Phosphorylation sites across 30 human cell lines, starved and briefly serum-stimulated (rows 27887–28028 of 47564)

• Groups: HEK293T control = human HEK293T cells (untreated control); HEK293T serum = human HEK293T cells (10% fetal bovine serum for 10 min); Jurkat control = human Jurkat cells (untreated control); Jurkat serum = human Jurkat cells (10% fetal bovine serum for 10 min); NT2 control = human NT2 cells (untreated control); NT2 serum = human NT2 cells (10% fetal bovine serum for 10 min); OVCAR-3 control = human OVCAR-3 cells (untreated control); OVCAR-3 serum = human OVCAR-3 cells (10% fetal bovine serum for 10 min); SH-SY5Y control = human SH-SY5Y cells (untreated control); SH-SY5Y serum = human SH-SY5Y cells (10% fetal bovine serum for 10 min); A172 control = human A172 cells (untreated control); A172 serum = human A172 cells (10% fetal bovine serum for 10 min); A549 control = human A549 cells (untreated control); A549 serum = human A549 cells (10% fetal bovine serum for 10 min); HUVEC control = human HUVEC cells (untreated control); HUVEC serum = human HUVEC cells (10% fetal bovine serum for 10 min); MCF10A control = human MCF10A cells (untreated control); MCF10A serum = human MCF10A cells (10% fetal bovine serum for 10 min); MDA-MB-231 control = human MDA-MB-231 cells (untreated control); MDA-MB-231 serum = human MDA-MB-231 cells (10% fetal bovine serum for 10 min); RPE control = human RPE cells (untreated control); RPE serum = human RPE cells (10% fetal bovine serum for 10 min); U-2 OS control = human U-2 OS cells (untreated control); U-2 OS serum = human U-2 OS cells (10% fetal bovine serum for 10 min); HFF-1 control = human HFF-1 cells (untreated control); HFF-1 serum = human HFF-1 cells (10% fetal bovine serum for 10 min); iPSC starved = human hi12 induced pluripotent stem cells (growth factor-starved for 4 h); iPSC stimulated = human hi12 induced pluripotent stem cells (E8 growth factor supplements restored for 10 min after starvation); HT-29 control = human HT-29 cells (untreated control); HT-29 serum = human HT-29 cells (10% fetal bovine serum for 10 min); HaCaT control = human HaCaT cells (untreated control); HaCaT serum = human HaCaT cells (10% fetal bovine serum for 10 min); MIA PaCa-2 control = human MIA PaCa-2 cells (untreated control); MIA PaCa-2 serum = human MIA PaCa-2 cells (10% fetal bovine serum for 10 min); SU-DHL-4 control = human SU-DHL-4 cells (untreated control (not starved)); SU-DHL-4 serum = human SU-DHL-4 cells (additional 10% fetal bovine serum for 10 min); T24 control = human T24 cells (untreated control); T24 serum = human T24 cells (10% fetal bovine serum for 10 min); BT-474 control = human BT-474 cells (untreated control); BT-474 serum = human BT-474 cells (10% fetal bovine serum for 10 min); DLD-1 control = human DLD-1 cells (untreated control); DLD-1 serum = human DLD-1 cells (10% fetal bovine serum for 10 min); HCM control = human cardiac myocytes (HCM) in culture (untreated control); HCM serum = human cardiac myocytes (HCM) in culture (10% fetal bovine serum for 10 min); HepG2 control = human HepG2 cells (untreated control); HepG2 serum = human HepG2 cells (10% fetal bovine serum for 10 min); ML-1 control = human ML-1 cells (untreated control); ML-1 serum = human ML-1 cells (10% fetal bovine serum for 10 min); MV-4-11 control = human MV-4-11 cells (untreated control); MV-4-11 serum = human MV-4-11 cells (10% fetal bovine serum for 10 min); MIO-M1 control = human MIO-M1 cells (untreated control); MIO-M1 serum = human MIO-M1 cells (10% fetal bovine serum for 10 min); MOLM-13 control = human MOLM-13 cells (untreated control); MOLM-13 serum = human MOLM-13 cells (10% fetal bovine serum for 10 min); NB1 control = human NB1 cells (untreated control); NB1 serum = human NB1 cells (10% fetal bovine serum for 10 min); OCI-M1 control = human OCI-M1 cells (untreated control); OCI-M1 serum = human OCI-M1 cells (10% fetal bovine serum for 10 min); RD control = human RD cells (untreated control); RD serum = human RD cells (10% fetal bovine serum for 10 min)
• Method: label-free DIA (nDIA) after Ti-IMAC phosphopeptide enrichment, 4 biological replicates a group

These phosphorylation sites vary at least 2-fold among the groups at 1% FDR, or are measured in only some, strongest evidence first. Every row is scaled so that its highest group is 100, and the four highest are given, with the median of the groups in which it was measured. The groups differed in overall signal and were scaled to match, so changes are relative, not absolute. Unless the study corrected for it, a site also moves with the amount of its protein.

• CCNL2 S348, Cyclin-L2 [Q96S94]: SU-DHL-4 control (100), SU-DHL-4 serum (89), Jurkat control (81), Jurkat serum (75), median of 60 (46)
• HNRNPLL S7, Heterogeneous nuclear ribonucleoprotein L-like [Q8WVV9]: NT2 serum (100), Jurkat control (91), NT2 control (82), HEK293T serum (68), median of 12 (53)
• UNC5B S432, Netrin receptor UNC5B [Q8IZJ1]: NB1 serum (100), NB1 control (49), HaCaT serum (31), HaCaT control (13), median of 6 (13)
• FZD3 S613, Frizzled-3 [Q9NPG1]: NT2 serum (100), NT2 control (91), iPSC starved (88), A549 control (79), median of 16 (50)
• PRKD3 S6, Serine/threonine-protein kinase D3 [O94806]: SU-DHL-4 control (100), SU-DHL-4 serum (74), MIA PaCa-2 serum (40), SH-SY5Y control (34), median of 30 (10)
• NIBAN1 S622, Protein Niban 1 [Q9BZQ8]: MOLM-13 control (100), MOLM-13 serum (94), HaCaT control (83), MIO-M1 control (82), median of 24 (14)
• PCLO S4846, Protein piccolo [Q9Y6V0]: U-2 OS control (100), U-2 OS serum (64), A172 control (27), A172 serum (16), median of 8 (8)
• SARG S496, Specifically androgen-regulated gene protein [Q9BW04]: HaCaT control (100), HT-29 control (96), HaCaT serum (70), HT-29 serum (52), median of 8 (42)
• STAM2 S190, Signal transducing adapter molecule 2 [O75886]: HCM control (100), MIO-M1 serum (73), HCM serum (71), MIO-M1 control (32), median of 12 (9)
• GP1BB S191, Platelet glycoprotein Ib beta chain [P13224]: MOLM-13 serum (100), MOLM-13 control (83), OCI-M1 serum (58), OCI-M1 control (46), median of 8 (7)
• PHF8 T242, Histone lysine demethylase PHF8 [Q9UPP1]: U-2 OS serum (100), U-2 OS control (66), BT-474 control (5), BT-474 serum (1), median of 6 (1)
• FXR2 S634, RNA-binding protein FXR2 [P51116]: HEK293T control (100), HT-29 control (72), HCM serum (54), HT-29 serum (47), median of 12 (17)
• CLASP1 S600, CLIP-associating protein 1 [Q7Z460]: HFF-1 control (100), U-2 OS control (95), SH-SY5Y control (86), U-2 OS serum (85), median of 60 (49)
• APC T1438, Adenomatous polyposis coli protein [P25054]: T24 control (100), A549 control (97), HT-29 control (94), HaCaT control (89), median of 58 (60)
• CTTNBP2NL T590, CTTNBP2 N-terminal-like protein [Q9P2B4]: MDA-MB-231 control (100), RD control (96), iPSC starved (94), RD serum (76), median of 20 (45)
• RBM12B S250 and/or S254, RNA-binding protein 12B [Q8IXT5]: SH-SY5Y serum (100), SU-DHL-4 serum (94), OVCAR-3 serum (92), OCI-M1 control (89), median of 60 (58)
• GPRIN1 S737, G protein-regulated inducer of neurite outgrowth 1 [Q7Z2K8]: SH-SY5Y control (100), SH-SY5Y serum (90), NB1 control (74), NB1 serum (74), median of 12 (15)
• SALL2 T467, Sal-like protein 2 [Q9Y467]: RPE control (100), RPE serum (52), A172 control (42), A172 serum (19), median of 6 (19)
• GATAD2B S227, Transcriptional repressor p66-beta [Q8WXI9]: U-2 OS serum (100), OVCAR-3 serum (52), NB1 serum (50), HFF-1 serum (45), median of 28 (15)
• TBC1D4 S106, TBC1 domain family member 4 [O60343]: HepG2 control (100), HepG2 serum (93), HCM control (59), HCM serum (<1)
• TMC4 S109, Voltage-gated chloride channel TMC4 [Q7Z404]: HT-29 serum (100), HT-29 control (98), OVCAR-3 control (34), OVCAR-3 serum (31), median of 10 (22)
• ATP13A1 T537, Endoplasmic reticulum transmembrane helix translocase [Q9HD20]: MV-4-11 control (100), OCI-M1 control (48), OCI-M1 serum (42), DLD-1 control (29), median of 12 (17)
• LNPK S217, Endoplasmic reticulum junction formation protein lunapark [Q9C0E8]: U-2 OS serum (100), RPE serum (78), HCM serum (72), T24 serum (44), median of 12 (9)
• MISP T433, Mitotic interactor and substrate of PLK1 [Q8IVT2]: A549 serum (100), A549 control (48), U-2 OS serum (34), OVCAR-3 serum (34), median of 16 (8)
• ASNS T545, Asparagine synthetase [glutamine-hydrolyzing] [P08243]: OCI-M1 serum (100), OCI-M1 control (79), HepG2 serum (44), HepG2 control (38), median of 6 (38)
• LMNB2 S224, Lamin-B2 [Q03252]: MIA PaCa-2 control (100), MIA PaCa-2 serum (82), HaCaT control (42), HaCaT serum (35), median of 20 (9)
• CLUH S649, Clustered mitochondria protein homolog [O75153]: NB1 control (100), MCF10A serum (90), MOLM-13 control (88), MCF10A control (86), median of 20 (41)
• PAK2 S132, Serine/threonine-protein kinase PAK 2 [Q13177]: HUVEC control (100), HFF-1 control (100), HUVEC serum (85), SU-DHL-4 control (82), median of 56 (28)
• RADIL S10, Ras-associating and dilute domain-containing protein [Q96JH8]: SH-SY5Y control (100), NB1 control (96), SH-SY5Y serum (67), NT2 control (59), median of 12 (22)
• NR3C2 S299, Mineralocorticoid receptor [P08235]: HUVEC serum (100), HUVEC control (92), ML-1 serum (20), ML-1 control (9), median of 6 (9)
• SEPTIN8 T4, Septin-8 [Q92599]: NB1 serum (100), SU-DHL-4 serum (90), SU-DHL-4 control (80), NB1 control (68), median of 6 (68)
• DYNLRB1 S48, Dynein light chain roadblock-type 1 [Q9NP97]: A172 serum (100), Jurkat serum (87), RPE control (65), BT-474 control (65), median of 32 (21)
• POP1 S584, Ribonucleases P/MRP protein subunit POP1 [Q99575]: RD serum (100), ML-1 serum (99), RD control (90), MCF10A control (87), median of 36 (27)
• DSCC1 T100, Sister chromatid cohesion protein DCC1 [Q9BVC3]: DLD-1 control (100), DLD-1 serum (95), MV-4-11 control (92), MV-4-11 serum (83), median of 38 (24)
• SNW1 S389, SNW domain-containing protein 1 [Q13573]: SH-SY5Y control (100), SH-SY5Y serum (85), iPSC starved (53), HEK293T control (49), median of 34 (23)
• NMT1 S69, Glycylpeptide N-tetradecanoyltransferase 1 [P30419]: T24 serum (100), Jurkat control (67), MIA PaCa-2 control (64), MIA PaCa-2 serum (62), median of 20 (41)
• LSM14B S349, Protein LSM14 homolog B [Q9BX40]: T24 control (100), SH-SY5Y control (75), OVCAR-3 control (74), HaCaT serum (52), median of 24 (23)
• ANKRD17 S2401, Ankyrin repeat domain-containing protein 17 [O75179]: NT2 control (100), RPE control (90), OVCAR-3 control (89), ML-1 control (86), median of 60 (56)
• GPRC5B S337, G-protein coupled receptor family C group 5 member B [Q9NZH0]: ML-1 control (100), ML-1 serum (94), NT2 control (76), NT2 serum (72), median of 14 (10)
• KLC3 S495, Kinesin light chain 3 [Q6P597]: DLD-1 serum (100), MCF10A serum (91), OVCAR-3 serum (63), HaCaT serum (48), median of 12 (7)
• SUPT20H S296, Transcription factor SPT20 homolog [Q8NEM7]: MV-4-11 serum (100), Jurkat control (94), OCI-M1 control (88), MV-4-11 control (79), median of 38 (20)
• SYNE2 S1772, Nesprin-2 [Q8WXH0]: NB1 serum (100), NB1 control (90), SU-DHL-4 control (79), BT-474 serum (60), median of 28 (17)
• PTPN13 S1798, Tyrosine-protein phosphatase non-receptor type 13 [Q12923]: MCF10A control (100), ML-1 serum (77), MCF10A serum (74), NT2 control (66), median of 14 (30)
• CDON S1276, Cell adhesion molecule-related/down-regulated by oncogenes [Q4KMG0]: RD serum (100), RD control (66), NB1 serum (59), NB1 control (47), median of 6 (47)
• ACLY S481, ATP-citrate synthase [P53396]: A549 serum (100), A549 control (99), HepG2 serum (89), HepG2 control (88), median of 60 (43)
• GRID1 S882, Glutamate receptor ionotropic, delta-1 [Q9ULK0]: NB1 serum (100), A172 serum (89), A172 control (65), NB1 control (45), median of 12 (18)
• TSHZ2 S980, Teashirt homolog 2 [Q9NRE2]: NB1 serum (100), NB1 control (85), OVCAR-3 serum (44), OVCAR-3 control (36), median of 12 (9)
• EEF2K S78, Eukaryotic elongation factor 2 kinase [O00418]: HUVEC control (100), OVCAR-3 control (54), T24 serum (53), iPSC starved (47), median of 24 (12)
• DMD S3537 and/or S3541, Dystrophin [P11532]: A172 control (100), A172 serum (55), ML-1 control (22), HUVEC control (13), median of 22 (7)
• ABR S57, Active breakpoint cluster region-related protein [Q12979]: HCM serum (100), HCM control (88), U-2 OS control (47), U-2 OS serum (<1)
• EPHA2 T771, Ephrin type-A receptor 2 [P29317]: MIA PaCa-2 control (100), MDA-MB-231 serum (89), MDA-MB-231 control (86), HUVEC serum (84), median of 26 (23)
• KATNIP S758, Katanin-interacting protein [O60303]: A549 control (100), A549 serum (81), MIO-M1 control (73), BT-474 control (56), median of 30 (16)
• VAV1 S451, Proto-oncogene vav [P15498]: SU-DHL-4 control (100), MOLM-13 serum (74), SU-DHL-4 serum (65), MOLM-13 control (34), median of 6 (34)
• XRCC5 T472, X-ray repair cross-complementing protein 5 [P13010]: MOLM-13 control (100), MOLM-13 serum (100), OCI-M1 control (37), OCI-M1 serum (31), median of 12 (10)
• SOX3 S416, Transcription factor SOX-3 [P41225]: iPSC starved (100), iPSC stimulated (81), NT2 serum (14), NT2 control (12), median of 8 (10)
• EPHB3 Y792, Ephrin type-B receptor 3 [P54753]: HaCaT serum (100), HaCaT control (92), MCF10A serum (74), MCF10A control (47), median of 10 (42)
• GAP43 T181, Neuromodulin [P17677]: NB1 control (100), NB1 serum (97), SH-SY5Y control (5), SH-SY5Y serum (4)
• ICE1 S1697, Little elongation complex subunit 1 [Q9Y2F5]: Jurkat control (100), Jurkat serum (93), T24 serum (63), HaCaT control (54), median of 22 (24)
• FRMD4B S604, FERM domain-containing protein 4B [Q9Y2L6]: HT-29 serum (100), HT-29 control (71), HaCaT serum (9), BT-474 control (7), median of 10 (7)
• PRKCA Y504, Protein kinase C alpha type [P17252]: HCM serum (100), HFF-1 control (53), SH-SY5Y control (51), MIO-M1 control (39), median of 20 (25)
• ZNF654 S954, Zinc finger protein 654 [Q8IZM8]: MV-4-11 control (100), T24 serum (81), DLD-1 serum (73), DLD-1 control (71), median of 34 (33)
• PLEC S1444, Plectin [Q15149]: MCF10A control (100), MCF10A serum (98), HFF-1 control (35), MDA-MB-231 serum (33), median of 20 (19)
• MTMR10 S607, Myotubularin-related protein 10 [Q9NXD2]: MIO-M1 control (100), MIO-M1 serum (81), HUVEC control (75), HT-29 control (71), median of 28 (26)
• BLTP1 S3925, Bridge-like lipid transfer protein family member 1 [Q2LD37]: HT-29 serum (100), HT-29 control (78), BT-474 serum (4), BT-474 control (3), median of 8 (2)
• COPA S824, Coatomer subunit alpha [P53621]: MOLM-13 serum (100), MOLM-13 control (80), HCM serum (58), HCM control (28), median of 8 (5)
• AHNAK2 S4316, Protein AHNAK2 [Q8IVF2]: HFF-1 control (100), HaCaT control (99), A172 control (67), MIA PaCa-2 control (67), median of 12 (30)
• TJAP1 S359, Tight junction-associated protein 1 [Q5JTD0]: MCF10A serum (100), HFF-1 serum (74), BT-474 serum (51), ML-1 serum (46), median of 26 (11)
• DAB2IP S992, Disabled homolog 2-interacting protein [Q5VWQ8]: RD control (100), RD serum (86), ML-1 control (83), NT2 control (82), median of 10 (26)
• CHML T163, Rab proteins geranylgeranyltransferase component A 2 [P26374]: DLD-1 serum (100), DLD-1 control (97), U-2 OS serum (56), iPSC stimulated (46), median of 20 (24)
• APBB3 S440, Amyloid-beta A4 precursor protein-binding family B member 3 [O95704]: NB1 serum (100), NB1 control (98), ML-1 control (23), ML-1 serum (<1)
• TIAM1 S164, Rho guanine nucleotide exchange factor TIAM1 [Q13009]: NB1 serum (100), U-2 OS serum (90), U-2 OS control (73), MCF10A serum (71), median of 32 (12)
• ASPM S3426, Abnormal spindle-like microcephaly-associated protein [Q8IZT6]: SH-SY5Y serum (100), SH-SY5Y control (65), DLD-1 control (55), OVCAR-3 control (54), median of 32 (12)
• MB21D2 S439, Nucleotidyltransferase MB21D2 [Q8IYB1]: A172 serum (100), A172 control (91), iPSC starved (22), BT-474 control (22), median of 14 (20)
• TUBGCP3 S614, Gamma-tubulin complex component 3 [Q96CW5]: OCI-M1 control (100), HaCaT control (93), OCI-M1 serum (87), A172 serum (77), median of 32 (32)
• NOL9 S88, Polynucleotide 5'-hydroxyl-kinase NOL9 [Q5SY16]: NT2 serum (100), A172 control (56), iPSC stimulated (44), NT2 control (41), median of 20 (16)
• ZNF518B S317, Zinc finger protein 518B [Q9C0D4]: OCI-M1 serum (100), OCI-M1 control (72), NT2 serum (56), Jurkat control (56), median of 18 (14)
• USP34 S3359, Ubiquitin carboxyl-terminal hydrolase 34 [Q70CQ2]: U-2 OS serum (100), MIA PaCa-2 control (56), OVCAR-3 serum (50), MIA PaCa-2 serum (45), median of 44 (13)
• CARD10 S606, Caspase recruitment domain-containing protein 10 [Q9BWT7]: HUVEC control (100), HUVEC serum (80), A172 control (39), HaCaT serum (33), median of 12 (26)
• SOS1 S1167, Son of sevenless homolog 1 [Q07889]: OCI-M1 serum (100), SH-SY5Y control (73), OCI-M1 control (69), SH-SY5Y serum (67), median of 40 (17)
• PALM3 S548, Paralemmin-3 [A6NDB9]: U-2 OS serum (100), NT2 serum (35), iPSC stimulated (28), iPSC starved (10), median of 10 (2)
• SEC63 S702, Translocation protein SEC63 homolog [Q9UGP8]: MCF10A serum (100), OCI-M1 serum (100), HepG2 serum (98), MOLM-13 control (92), median of 14 (74)
• APC S2569, Adenomatous polyposis coli protein [P25054]: HEK293T control (100), OVCAR-3 control (85), OVCAR-3 serum (77), MDA-MB-231 control (69), median of 26 (39)
• ZDHHC8 S725, Palmitoyltransferase ZDHHC8 [Q9ULC8]: T24 control (100), HFF-1 control (50), MIO-M1 control (50), U-2 OS control (47), median of 18 (8)
• HEY1 S40, Hairy/enhancer-of-split related with YRPW motif protein 1 [Q9Y5J3]: HEK293T serum (100), HEK293T control (89), RD control (85), RD serum (74), median of 8 (6)
• ANXA2 S117, Annexin A2 [P07355]: MCF10A serum (100), MCF10A control (95), T24 control (66), HUVEC serum (56), median of 26 (17)
• NOL4L Y133, Nucleolar protein 4-like [Q96MY1]: HT-29 serum (100), A549 serum (77), A549 control (67), HT-29 control (53), median of 18 (14)
• SF3B1 S349, Splicing factor 3B subunit 1 [O75533]: HepG2 serum (100), HaCaT control (14), HaCaT serum (13), RD serum (7), median of 10 (6)
• PIK3R2 Y464, Phosphatidylinositol 3-kinase regulatory subunit beta [O00459]: RPE serum (100), RPE control (67), A172 serum (41), HaCaT serum (38), median of 20 (20)
• FAM83D S462, Protein FAM83D [Q9H4H8]: HaCaT control (100), HaCaT serum (74), SU-DHL-4 control (20), MIA PaCa-2 control (16), median of 10 (8)
• GOLGB1 S334, Golgin subfamily B member 1 [Q14789]: MOLM-13 control (100), MOLM-13 serum (92), MCF10A serum (74), MCF10A control (27), median of 8 (3)
• JPT1 S87, Jupiter microtubule associated homolog 1 [Q9UK76]: A172 serum (100), A172 control (100), HUVEC control (93), MCF10A control (90), median of 60 (43)
• LRSAM1 S243, E3 ubiquitin-protein ligase LRSAM1 [Q6UWE0]: SU-DHL-4 serum (100), HaCaT control (93), BT-474 control (87), A172 serum (85), median of 14 (34)
• ZNF532 S347, Zinc finger protein 532 [Q9HCE3]: NT2 control (100), iPSC stimulated (99), iPSC starved (96), NT2 serum (82), median of 16 (24)
• SRSF4 S450, Serine/arginine-rich splicing factor 4 [Q08170]: NT2 serum (100), HEK293T control (91), HaCaT serum (75), T24 serum (48), median of 28 (16)
• GDI2 S382, Rab GDP dissociation inhibitor beta [P50395]: MV-4-11 serum (100), MV-4-11 control (70), OCI-M1 serum (68), OCI-M1 control (67), median of 36 (31)
• MAML2 S185, Mastermind-like protein 2 [Q8IZL2]: NB1 control (100), RD control (95), OVCAR-3 control (75), RD serum (74), median of 34 (30)
• UBA2 S507, SUMO-activating enzyme subunit 2 [Q9UBT2]: MOLM-13 serum (100), MOLM-13 control (55), OCI-M1 control (4), OCI-M1 serum (2), median of 6 (2)
• CLSPN S1246, Claspin [Q9HAW4]: SH-SY5Y serum (100), SH-SY5Y control (43), HEK293T serum (37), NT2 serum (35), median of 10 (27)
• RPS3A T119, Small ribosomal subunit protein eS1 [P61247]: MOLM-13 serum (100), MOLM-13 control (88), OCI-M1 control (8), ML-1 control (7), median of 12 (6)
• RUFY1 S172, RUN and FYVE domain-containing protein 1 [Q96T51]: MOLM-13 control (100), OCI-M1 control (61), OCI-M1 serum (52), MOLM-13 serum (41), median of 14 (12)
• TBC1D30 S678, TBC1 domain family member 30 [Q9Y2I9]: BT-474 control (100), BT-474 serum (91), HT-29 control (50), HT-29 serum (<1)
• TPD52L2 S161, Tumor protein D54 [O43399]: OVCAR-3 control (100), OVCAR-3 serum (93), T24 control (77), HCM serum (35), median of 16 (10)
• CRYBG2 S559, Beta/gamma crystallin domain-containing protein 2 [Q8N1P7]: DLD-1 serum (100), DLD-1 control (97), HaCaT control (63), HaCaT serum (61), median of 12 (32)
• FAM53B S268, Protein FAM53B [Q14153]: OCI-M1 control (100), OCI-M1 serum (78), RD serum (59), RD control (53), median of 24 (23)
• RPL19 T29, Large ribosomal subunit protein eL19 [P84098]: BT-474 serum (100), BT-474 control (76), U-2 OS serum (13), U-2 OS control (8), median of 18 (5)
• NFATC1 S542, Nuclear factor of activated T-cells, cytoplasmic 1 [O95644]: SU-DHL-4 serum (100), SU-DHL-4 control (91), NB1 control (50), Jurkat control (50), median of 22 (4)
• MED1 S1192, Mediator of RNA polymerase II transcription subunit 1 [Q15648]: BT-474 control (100), BT-474 serum (96), SU-DHL-4 control (87), SU-DHL-4 serum (82), median of 60 (42)
• BSN S2790, Protein bassoon [Q9UPA5]: NB1 control (100), NB1 serum (88), Jurkat serum (3), Jurkat control (<1)
• TTC7B S629, Tetratricopeptide repeat protein 7B [Q86TV6]: HUVEC control (100), HCM control (99), RPE control (82), RPE serum (77), median of 14 (50)
• DEPDC7 S170, DEP domain-containing protein 7 [Q96QD5]: MOLM-13 serum (100), MOLM-13 control (72), A549 control (41), U-2 OS serum (38), median of 24 (14)
• ANKRD11 S1792, Ankyrin repeat domain-containing protein 11 [Q6UB99]: U-2 OS serum (100), SH-SY5Y serum (91), A172 control (91), A172 serum (89), median of 36 (40)
• RBM23 Y126, Probable RNA-binding protein 23 [Q86U06]: SU-DHL-4 serum (100), HEK293T control (79), SU-DHL-4 control (60), MV-4-11 control (50), median of 12 (44)
• ITPRID2 T87, Protein ITPRID2 [P28290]: RD control (100), A549 control (95), DLD-1 control (91), ML-1 control (75), median of 30 (28)
• DOK1 Y409, Docking protein 1 [Q99704]: MOLM-13 control (100), U-2 OS serum (83), U-2 OS control (72), OCI-M1 control (69), median of 12 (47)
• BCLAF1 S602, Bcl-2-associated transcription factor 1 [Q9NYF8]: OCI-M1 control (100), HEK293T control (86), HEK293T serum (80), OCI-M1 serum (47), median of 12 (11)
• GREM1 S77, Gremlin-1 [O60565]: HFF-1 serum (100), HFF-1 control (93), RPE serum (30), RPE control (22), median of 6 (22)
• UBAP1 S207, Ubiquitin-associated protein 1 [Q9NZ09]: ML-1 serum (100), OVCAR-3 serum (67), RD serum (47), SU-DHL-4 serum (45), median of 18 (6)
• ZNF609 S743, Zinc finger protein 609 [O15014]: OVCAR-3 serum (100), OVCAR-3 control (99), SH-SY5Y control (79), NT2 control (46), median of 14 (16)
• PARG S137, Poly(ADP-ribose) glycohydrolase [Q86W56]: A549 serum (100), A549 control (95), Jurkat control (91), MDA-MB-231 control (85), median of 60 (45)
• VIRMA T1708, Protein virilizer homolog [Q69YN4]: OCI-M1 control (100), HEK293T serum (83), MOLM-13 serum (74), HEK293T control (71), median of 26 (36)
• CARMIL1 S894, F-actin-uncapping protein LRRC16A [Q5VZK9]: MCF10A serum (100), RPE serum (84), MIO-M1 serum (75), OVCAR-3 serum (51), median of 14 (25)
• ACTN1 S677, Alpha-actinin-1 [P12814]: HFF-1 control (100), HUVEC control (90), HFF-1 serum (82), HUVEC serum (71), median of 14 (33)
• KTN1 T107, Kinectin [Q86UP2]: OVCAR-3 serum (100), OVCAR-3 control (75), SH-SY5Y serum (36), MIA PaCa-2 control (19), median of 14 (10)
• LTBP4 S300, Latent-transforming growth factor beta-binding protein 4 [Q8N2S1]: NB1 control (100), NB1 serum (42), OCI-M1 serum (1), OCI-M1 control (<1)
• DENND4B Y927, DENN domain-containing protein 4B [O75064]: HEK293T serum (100), MOLM-13 control (61), MOLM-13 serum (60), iPSC stimulated (60), median of 14 (21)
• APBB2 S409, Amyloid beta precursor protein binding family B member 2 [Q92870]: U-2 OS serum (100), HUVEC serum (97), U-2 OS control (72), HUVEC control (64), median of 10 (16)
• STARD8 S481, StAR-related lipid transfer protein 8 [Q92502]: OCI-M1 control (100), MOLM-13 control (99), MOLM-13 serum (99), OCI-M1 serum (75), median of 10 (35)
• NEK1 S837, Serine/threonine-protein kinase Nek1 [Q96PY6]: T24 serum (100), HEK293T control (80), Jurkat control (74), SH-SY5Y control (58), median of 10 (47)
• VDAC2 T261, Non-selective voltage-gated ion channel VDAC2 [P45880]: HepG2 serum (100), HepG2 control (87), NB1 control (87), RD control (69), median of 22 (10)
• RBBP6 S1625, E3 ubiquitin-protein ligase RBBP6 [Q7Z6E9]: MCF10A serum (100), T24 serum (98), HCM serum (98), MCF10A control (98), median of 54 (39)
• TBC1D15 S675, TBC1 domain family member 15 [Q8TC07]: OVCAR-3 control (100), SU-DHL-4 control (92), HCM control (88), HT-29 serum (85), median of 60 (55)
• NBEAL1 T2515, Neurobeachin-like protein 1 [Q6ZS30]: MDA-MB-231 serum (100), MDA-MB-231 control (93), HepG2 control (92), NB1 serum (80), median of 10 (34)
• PEAK1 S1253, Inactive tyrosine-protein kinase PEAK1 [Q9H792]: HCM control (100), HFF-1 control (95), RPE control (85), ML-1 control (80), median of 18 (21)
• RPS17 S113, Small ribosomal subunit protein eS17 [P08708]: MIA PaCa-2 serum (100), HFF-1 control (99), HT-29 control (97), HT-29 serum (92), median of 60 (38)
• KIAA1549L S1619, UPF0606 protein KIAA1549L [Q6ZVL6]: T24 serum (100), T24 control (88), RPE control (48), RPE serum (23), median of 10 (5)
• ADAM22 S866, Disintegrin and metalloproteinase domain-containing protein 22 [Q9P0K1]: NB1 serum (100), NB1 control (83), SH-SY5Y serum (41), SH-SY5Y control (35), median of 8 (9)
• RAB11FIP1 S300, Rab11 family-interacting protein 1 [Q6WKZ4]: ML-1 control (100), ML-1 serum (74), OVCAR-3 control (49), OCI-M1 control (42), median of 8 (34)
• BAZ1A T414, Bromodomain adjacent to zinc finger domain protein 1A [Q9NRL2]: A172 serum (100), A172 control (71), SU-DHL-4 control (40), MOLM-13 control (20), median of 16 (6)
• SNAP25 S130, Synaptosomal-associated protein 25 [P60880]: SH-SY5Y serum (100), SH-SY5Y control (95), NB1 control (41), NB1 serum (27), median of 12 (13)
• OSMR S877, Oncostatin-M-specific receptor subunit beta [Q99650]: HCM control (100), ML-1 serum (48), MIO-M1 serum (34), HCM serum (22), median of 8 (17)
• TASOR S1195, Protein TASOR [Q9UK61]: RPE control (100), MCF10A serum (95), RPE serum (66), MCF10A control (57), median of 14 (48)
• GJA1 T275, Gap junction alpha-1 protein [P17302]: HUVEC serum (100), HCM control (90), HCM serum (55), iPSC stimulated (49), median of 12 (8)